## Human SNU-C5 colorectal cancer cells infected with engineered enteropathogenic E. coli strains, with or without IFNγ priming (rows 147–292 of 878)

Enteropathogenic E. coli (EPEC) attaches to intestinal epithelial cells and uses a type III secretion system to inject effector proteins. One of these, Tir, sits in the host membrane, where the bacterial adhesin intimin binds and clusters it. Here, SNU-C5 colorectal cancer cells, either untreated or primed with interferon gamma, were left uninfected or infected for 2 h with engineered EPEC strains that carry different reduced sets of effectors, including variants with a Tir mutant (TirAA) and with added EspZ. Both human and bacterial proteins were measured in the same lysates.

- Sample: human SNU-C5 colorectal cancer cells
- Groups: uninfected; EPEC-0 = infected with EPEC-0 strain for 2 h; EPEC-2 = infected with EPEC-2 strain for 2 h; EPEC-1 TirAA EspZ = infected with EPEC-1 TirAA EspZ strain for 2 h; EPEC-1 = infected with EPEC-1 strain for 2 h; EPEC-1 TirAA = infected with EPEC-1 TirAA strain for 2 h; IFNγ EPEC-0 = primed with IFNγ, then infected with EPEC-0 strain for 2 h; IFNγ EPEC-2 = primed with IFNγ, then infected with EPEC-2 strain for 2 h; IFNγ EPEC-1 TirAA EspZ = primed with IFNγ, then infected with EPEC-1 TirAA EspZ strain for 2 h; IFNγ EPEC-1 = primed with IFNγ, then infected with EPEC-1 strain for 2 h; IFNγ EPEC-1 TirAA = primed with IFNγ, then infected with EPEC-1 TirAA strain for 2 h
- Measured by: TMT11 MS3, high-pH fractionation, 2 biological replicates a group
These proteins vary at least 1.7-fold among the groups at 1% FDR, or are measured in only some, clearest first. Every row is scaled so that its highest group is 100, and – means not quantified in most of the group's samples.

gene,description,organism,uninfected,EPEC-0,EPEC-2,EPEC-1 TirAA EspZ,EPEC-1,EPEC-1 TirAA,IFNγ EPEC-0,IFNγ EPEC-2,IFNγ EPEC-1 TirAA EspZ,IFNγ EPEC-1,IFNγ EPEC-1 TirAA
coaBC,Coenzyme A biosynthesis bifunctional protein CoaBC,Escherichia coli,–,17,69,72,79,100,20,61,72,76,97
manZ,PTS system mannose-specific EIID component,Escherichia coli,–,18,64,63,82,95,20,55,63,76,100
leuD,3-isopropylmalate dehydratase small subunit,Escherichia coli,–,17,49,100,69,87,16,36,98,61,78
rplD,Large ribosomal subunit protein uL4,Escherichia coli,–,16,67,88,84,100,19,58,82,72,99
rpsI,Small ribosomal subunit protein uS9,Escherichia coli,–,17,68,90,85,100,20,57,81,75,94
lpdA,Dihydrolipoyl dehydrogenase,Escherichia coli,–,19,69,98,87,100,19,53,86,74,94
atpA,ATP synthase subunit alpha,Escherichia coli,–,18,71,88,88,100,20,59,81,77,98
traT,TraT complement resistance protein,Escherichia coli,–,19,66,75,92,100,20,58,72,78,98
rpsJ,Small ribosomal subunit protein uS10,Escherichia coli,–,16,63,83,83,100,19,57,78,67,88
rplC,Large ribosomal subunit protein uL3,Escherichia coli,–,17,68,90,85,100,20,58,81,72,93
rpsS,Small ribosomal subunit protein uS19,Escherichia coli,–,17,65,87,81,100,20,56,80,72,93
rsuA,Ribosomal small subunit pseudouridine synthase A,Escherichia coli,–,16,61,81,78,100,21,56,77,68,91
cpxR,Transcriptional regulatory protein CpxR,Escherichia coli,–,19,69,73,81,100,18,63,70,71,97
sucD,Succinate--CoA ligase [ADP-forming] subunit alpha,Escherichia coli,–,17,65,100,86,94,18,54,93,74,92
ahpC,Alkyl hydroperoxide reductase C,Escherichia coli,–,16,61,64,81,100,20,57,64,64,90
aroG,"Phospho-2-dehydro-3-deoxyheptonate aldolase, Phe-sensitive",Escherichia coli,–,16,59,66,81,100,18,54,62,69,92
eno,Enolase,Escherichia coli,–,18,70,61,75,100,21,63,59,64,99
rcsB,Transcriptional regulatory protein RcsB,Escherichia coli,–,16,69,79,86,100,18,60,75,76,98
dnaJ,Chaperone protein DnaJ,Escherichia coli,–,19,70,97,86,100,21,61,92,75,99
topA,DNA topoisomerase 1,Escherichia coli,–,17,63,87,85,100,19,53,83,75,96
ung,Uracil-DNA glycosylase,Escherichia coli,–,19,66,71,72,96,22,55,73,65,100
bamA,Outer membrane protein assembly factor BamA,Escherichia coli,–,18,66,83,87,100,20,57,76,75,98
ftsZ,Cell division protein FtsZ,Escherichia coli,–,18,64,79,85,100,21,58,73,70,91
secD,Protein translocase subunit SecD,Escherichia coli,–,18,65,84,83,100,21,55,79,72,94
rpsH,Small ribosomal subunit protein uS8,Escherichia coli,–,19,69,93,84,100,20,58,84,76,98
rpsM,Small ribosomal subunit protein uS13,Escherichia coli,–,18,67,90,81,100,20,56,77,72,92
secB,Protein-export protein SecB,Escherichia coli,–,18,64,80,81,95,19,56,74,71,100
mlaD,Intermembrane phospholipid transport system binding protein MlaD,Escherichia coli,–,18,69,89,82,100,20,62,84,79,100
rpsL,Small ribosomal subunit protein uS12,Escherichia coli,–,17,66,80,78,100,19,53,72,69,97
gmhA,Phosphoheptose isomerase,Escherichia coli,–,18,72,72,83,99,21,61,69,71,100
pfkA,ATP-dependent 6-phosphofructokinase isozyme 1,Escherichia coli,–,18,74,60,73,100,21,65,56,65,97
rpsK,Small ribosomal subunit protein uS11,Escherichia coli,–,18,67,88,84,100,19,57,82,73,95
yciI,Protein YciI,Escherichia coli,–,18,69,62,80,100,21,60,58,71,100
thrA,Bifunctional aspartokinase/homoserine dehydrogenase 1,Escherichia coli,–,17,65,69,85,100,18,54,63,77,95
hslO,33 kDa chaperonin,Escherichia coli,–,18,69,93,81,100,21,59,88,78,100
rplM,Large ribosomal subunit protein uL13,Escherichia coli,–,18,69,92,85,100,21,59,84,73,96
ubiK,Ubiquinone biosynthesis accessory factor UbiK,Escherichia coli,–,17,70,70,80,97,17,55,63,75,100
atpG,ATP synthase gamma chain,Escherichia coli,–,18,68,86,88,99,20,59,80,75,100
rplP,Large ribosomal subunit protein uL16,Escherichia coli,–,17,65,75,80,100,20,56,71,67,93
pykF,Pyruvate kinase I,Escherichia coli,–,17,67,68,77,100,20,60,64,64,92
pgm,Phosphoglucomutase,Escherichia coli,–,16,54,74,91,100,19,47,70,77,100
hemX,Protein HemX,Escherichia coli,–,22,66,76,86,96,22,58,75,80,100
argP,HTH-type transcriptional regulator ArgP,Escherichia coli,–,16,74,74,81,95,20,61,67,72,100
glpQ,"Glycerophosphodiester phosphodiesterase, periplasmic",Escherichia coli,–,18,68,84,95,94,22,62,82,83,100
mrcB,Penicillin-binding protein 1B,Escherichia coli,–,18,70,84,78,100,19,56,74,75,97
lolB,Outer-membrane lipoprotein LolB,Escherichia coli,–,14,67,71,83,100,22,56,66,74,100
yidC,Membrane protein insertase YidC,Escherichia coli,–,17,69,94,83,100,22,59,86,73,96
tldD,Metalloprotease TldD,Escherichia coli,–,16,69,80,84,100,19,55,79,67,97
cspA,Cold shock protein CspA,Escherichia coli,–,20,67,91,85,100,23,62,85,67,94
hemL,"Glutamate-1-semialdehyde 2,1-aminomutase",Escherichia coli,–,17,61,67,82,96,19,53,64,73,100
guaA,GMP synthase [glutamine-hydrolyzing],Escherichia coli,–,19,68,86,80,100,20,56,78,71,95
APOL2,Apolipoprotein L2,Homo sapiens,26,27,26,26,28,27,100,96,93,98,95
prc,Tail-specific protease,Escherichia coli,–,20,64,78,81,100,22,59,74,74,97
prmA,Ribosomal protein L11 methyltransferase,Escherichia coli,–,21,68,87,83,99,20,59,82,73,100
rpsD,Small ribosomal subunit protein uS4,Escherichia coli,–,18,66,89,85,100,20,57,80,73,96
iscS,Cysteine desulfurase IscS,Escherichia coli,–,18,65,79,80,100,20,56,70,69,92
menB,"1,4-dihydroxy-2-naphthoyl-CoA synthase",Escherichia coli,–,18,68,75,81,95,21,57,69,70,100
thrS,Threonine--tRNA ligase,Escherichia coli,–,17,61,82,84,100,20,55,76,74,95
oppA,Periplasmic oligopeptide-binding protein OppA,Escherichia coli,–,18,69,57,77,98,20,60,56,67,100
ptsI,Phosphoenolpyruvate-protein phosphotransferase,Escherichia coli,–,16,67,74,76,100,18,56,68,68,100
dsbA,Thiol:disulfide interchange protein DsbA,Escherichia coli,–,17,64,69,80,97,19,57,66,71,100
yggX,Probable Fe(2+)-trafficking protein,Escherichia coli,–,19,68,76,82,100,22,59,72,72,98
clpP,ATP-dependent Clp protease proteolytic subunit,Escherichia coli,–,20,70,78,92,100,20,59,74,75,98
HLA-C,"HLA class I histocompatibility antigen, C alpha chain",Homo sapiens,23,24,21,22,26,24,90,83,90,86,100
rpsB,Small ribosomal subunit protein uS2,Escherichia coli,–,18,66,89,84,100,20,56,81,71,94
gadB,Glutamate decarboxylase beta,Escherichia coli,–,11,25,79,46,100,13,24,46,37,79
mprA,Transcriptional repressor MprA,Escherichia coli,–,19,72,77,86,100,21,58,69,71,93
mrp,Iron-sulfur cluster carrier protein,Escherichia coli,–,21,73,94,86,98,20,60,88,75,100
fabG,3-oxoacyl-[acyl-carrier-protein] reductase FabG,Escherichia coli,–,20,71,90,86,99,22,62,80,76,100
fbp,"Fructose-1,6-bisphosphatase class 1",Escherichia coli,–,19,58,77,94,100,20,52,73,79,93
purM,Phosphoribosylformylglycinamidine cyclo-ligase,Escherichia coli,–,18,71,81,86,100,20,62,75,71,98
ydfZ,Putative selenoprotein YdfZ,Escherichia coli,–,19,68,49,69,99,20,65,50,59,100
glyS,Glycine--tRNA ligase beta subunit,Escherichia coli,–,18,68,86,83,100,21,59,81,73,99
yibT,Uncharacterized protein YibT,Escherichia coli,–,20,73,74,93,99,22,68,64,72,100
xthA,Exodeoxyribonuclease III,Escherichia coli,–,16,67,71,85,100,20,53,72,69,98
carB,Carbamoyl phosphate synthase large chain,Escherichia coli,–,18,73,95,85,100,16,53,85,69,93
ilvE,Branched-chain-amino-acid aminotransferase,Escherichia coli,–,18,68,80,85,99,19,55,71,71,100
pepN,Aminopeptidase N,Escherichia coli,–,17,68,79,80,100,20,58,73,71,99
acnB,Aconitate hydratase B,Escherichia coli,–,18,63,100,88,96,20,52,89,71,92
uvrY,Response regulator UvrY,Escherichia coli,–,17,66,63,73,100,19,55,57,58,89
glpT,Glycerol-3-phosphate transporter,Escherichia coli,–,20,67,87,90,96,22,56,81,80,100
cydA,Cytochrome bd-I ubiquinol oxidase subunit 1,Escherichia coli,–,17,75,85,83,100,18,60,74,74,99
galM,Aldose 1-epimerase,Escherichia coli,–,19,59,62,81,99,19,55,63,69,100
pntB,NAD(P) transhydrogenase subunit beta,Escherichia coli,–,17,56,60,80,100,19,52,56,73,99
yeiP,Elongation factor P-like protein,Escherichia coli,–,14,67,70,78,100,18,54,68,69,98
ygiF,Inorganic triphosphatase,Escherichia coli,–,20,67,71,77,100,19,60,68,73,91
dacA,D-alanyl-D-alanine carboxypeptidase DacA,Escherichia coli,–,20,68,87,87,100,21,60,82,74,98
uspG,Universal stress protein UP12,Escherichia coli,–,14,44,63,82,100,19,39,60,64,95
murE,"UDP-N-acetylmuramoyl-L-alanyl-D-glutamate--2,6-diaminopimelate ligase",Escherichia coli,–,18,67,81,85,100,20,63,76,70,96
ptsG,PTS system glucose-specific EIICB component,Escherichia coli,–,15,68,74,78,100,17,55,68,72,99
degQ,Periplasmic pH-dependent serine endoprotease DegQ,Escherichia coli,–,20,70,74,87,100,20,61,71,80,98
tcyJ,L-cystine-binding protein TcyJ,Escherichia coli,–,16,60,78,90,99,19,56,78,81,100
sucB,Dihydrolipoyllysine-residue succinyltransferase component of 2-oxoglutarate dehydrogenase complex,Escherichia coli,–,17,65,100,84,92,19,55,95,75,95
proS,Proline--tRNA ligase,Escherichia coli,–,18,67,85,80,100,20,56,77,71,97
uspF,Universal stress protein F,Escherichia coli,–,15,61,81,86,93,20,55,77,79,100
dapD,"2,3,4,5-tetrahydropyridine-2,6-dicarboxylate N-succinyltransferase",Escherichia coli,–,16,68,77,79,100,20,57,68,68,94
galF,UTP--glucose-1-phosphate uridylyltransferase,Escherichia coli,–,18,59,72,87,96,19,51,70,79,100
lpp,Major outer membrane lipoprotein Lpp,Escherichia coli,–,21,69,69,91,92,22,58,65,80,100
rplO,Large ribosomal subunit protein uL15,Escherichia coli,–,17,70,91,84,100,19,58,81,73,94
rplA,Large ribosomal subunit protein uL1,Escherichia coli,–,18,62,83,86,100,21,57,76,67,86
rsfS,Ribosomal silencing factor RsfS,Escherichia coli,–,20,67,88,82,97,21,56,86,72,100
yjiA,Zinc chaperone YjiA,Escherichia coli,–,17,70,83,80,97,22,60,79,73,100
tyrS,Tyrosine--tRNA ligase,Escherichia coli,–,18,65,80,83,100,22,57,77,74,98
PSMB9,Proteasome subunit beta type-9,Homo sapiens,26,25,22,23,25,23,100,95,89,90,88
rplR,Large ribosomal subunit protein uL18,Escherichia coli,–,16,64,86,84,100,19,55,79,70,92
glgC,Glucose-1-phosphate adenylyltransferase,Escherichia coli,–,14,38,61,86,100,16,34,55,76,100
slyB,Outer membrane lipoprotein SlyB,Escherichia coli,–,17,62,69,82,96,20,53,66,74,100
tsf,Elongation factor Ts,Escherichia coli,–,17,68,85,85,100,20,58,78,74,98
ptrA,Protease 3,Escherichia coli,–,18,69,76,87,100,21,59,71,75,96
rpsP,Small ribosomal subunit protein bS16,Escherichia coli,–,18,65,86,83,100,21,55,78,69,93
greA,Transcription elongation factor GreA,Escherichia coli,–,18,67,86,84,100,21,59,82,78,99
mreB,Cell shape-determining protein MreB,Escherichia coli,–,17,64,79,79,100,19,56,74,69,92
purD,Phosphoribosylamine--glycine ligase,Escherichia coli,–,18,70,86,79,100,21,61,79,70,95
ettA,Energy-dependent translational throttle protein EttA,Escherichia coli,–,18,69,89,85,100,22,59,82,72,97
stpA,DNA-binding protein StpA,Escherichia coli,–,17,66,78,76,100,19,54,73,65,98
ribD,Riboflavin biosynthesis protein RibD,Escherichia coli,–,18,63,73,82,100,19,55,68,71,93
fldA,Flavodoxin 1,Escherichia coli,–,16,65,77,83,100,20,58,77,70,94
tmaR,Pole-localizer protein TmaR,Escherichia coli,–,16,68,54,75,96,20,61,54,67,100
asnA,Aspartate--ammonia ligase,Escherichia coli,–,18,66,81,74,93,19,54,75,66,100
HLA-H,"Putative HLA class I histocompatibility antigen, alpha chain H",Homo sapiens,23,22,24,21,27,25,100,91,94,89,93
pyrB,Aspartate carbamoyltransferase catalytic subunit,Escherichia coli,–,17,70,63,76,99,19,59,60,65,100
nusG,Transcription termination/antitermination protein NusG,Escherichia coli,–,17,62,80,86,100,20,57,77,69,95
HLA-E,"HLA class I histocompatibility antigen, alpha chain E",Homo sapiens,22,21,20,19,23,27,90,89,94,94,100
tig,Trigger factor,Escherichia coli,–,19,70,94,87,100,20,58,87,75,99
rpsE,Small ribosomal subunit protein uS5,Escherichia coli,–,17,68,91,83,100,20,56,81,73,95
ppiD,Periplasmic chaperone PpiD,Escherichia coli,–,20,67,84,84,100,22,57,78,74,97
yncE,Uncharacterized protein YncE,Escherichia coli,–,19,63,52,87,98,20,54,51,76,100
ybaB,Nucleoid-associated protein YbaB,Escherichia coli,–,19,69,88,84,100,20,59,75,70,95
asnS,Asparagine--tRNA ligase,Escherichia coli,–,17,67,83,83,100,20,56,74,72,95
asnB,Asparagine synthetase B [glutamine-hydrolyzing],Escherichia coli,–,18,66,84,81,100,21,61,75,69,97
pepD,Cytosol non-specific dipeptidase,Escherichia coli,–,19,71,73,82,100,21,61,70,72,98
ffh,Signal recognition particle protein,Escherichia coli,–,17,71,86,83,100,19,60,79,70,97
prmB,Ribosomal protein uL3 glutamine methyltransferase,Escherichia coli,–,20,70,82,84,100,20,60,74,75,99
ilvD,Dihydroxy-acid dehydratase,Escherichia coli,–,18,67,89,82,100,20,57,80,76,98
proP,Proline/betaine transporter,Escherichia coli,–,19,57,77,81,100,21,48,70,68,91
dnaA,Chromosomal replication initiator protein DnaA,Escherichia coli,–,23,76,89,86,93,20,60,82,76,100
nuoC,NADH-quinone oxidoreductase subunit C/D,Escherichia coli,–,20,70,99,85,100,24,61,91,75,97
ydgH,Protein YdgH,Escherichia coli,–,17,66,67,81,100,19,56,63,71,100
cysB,HTH-type transcriptional regulator CysB,Escherichia coli,–,21,69,86,88,99,20,57,82,76,100
lptD,LPS-assembly protein LptD,Escherichia coli,–,22,70,84,84,100,22,58,79,75,95
glgP,Glycogen phosphorylase,Escherichia coli,–,16,51,65,84,93,17,45,60,74,100
serC,Phosphoserine aminotransferase,Escherichia coli,–,18,67,51,80,99,20,56,49,70,100
fkpA,FKBP-type peptidyl-prolyl cis-trans isomerase FkpA,Escherichia coli,–,18,65,75,86,99,20,57,72,77,100
pal,Peptidoglycan-associated lipoprotein,Escherichia coli,–,19,64,86,89,100,21,57,78,70,90
thrC,Threonine synthase,Escherichia coli,–,15,58,66,89,100,19,57,63,74,93
lon,Lon protease,Escherichia coli,–,20,71,90,84,100,24,60,84,77,99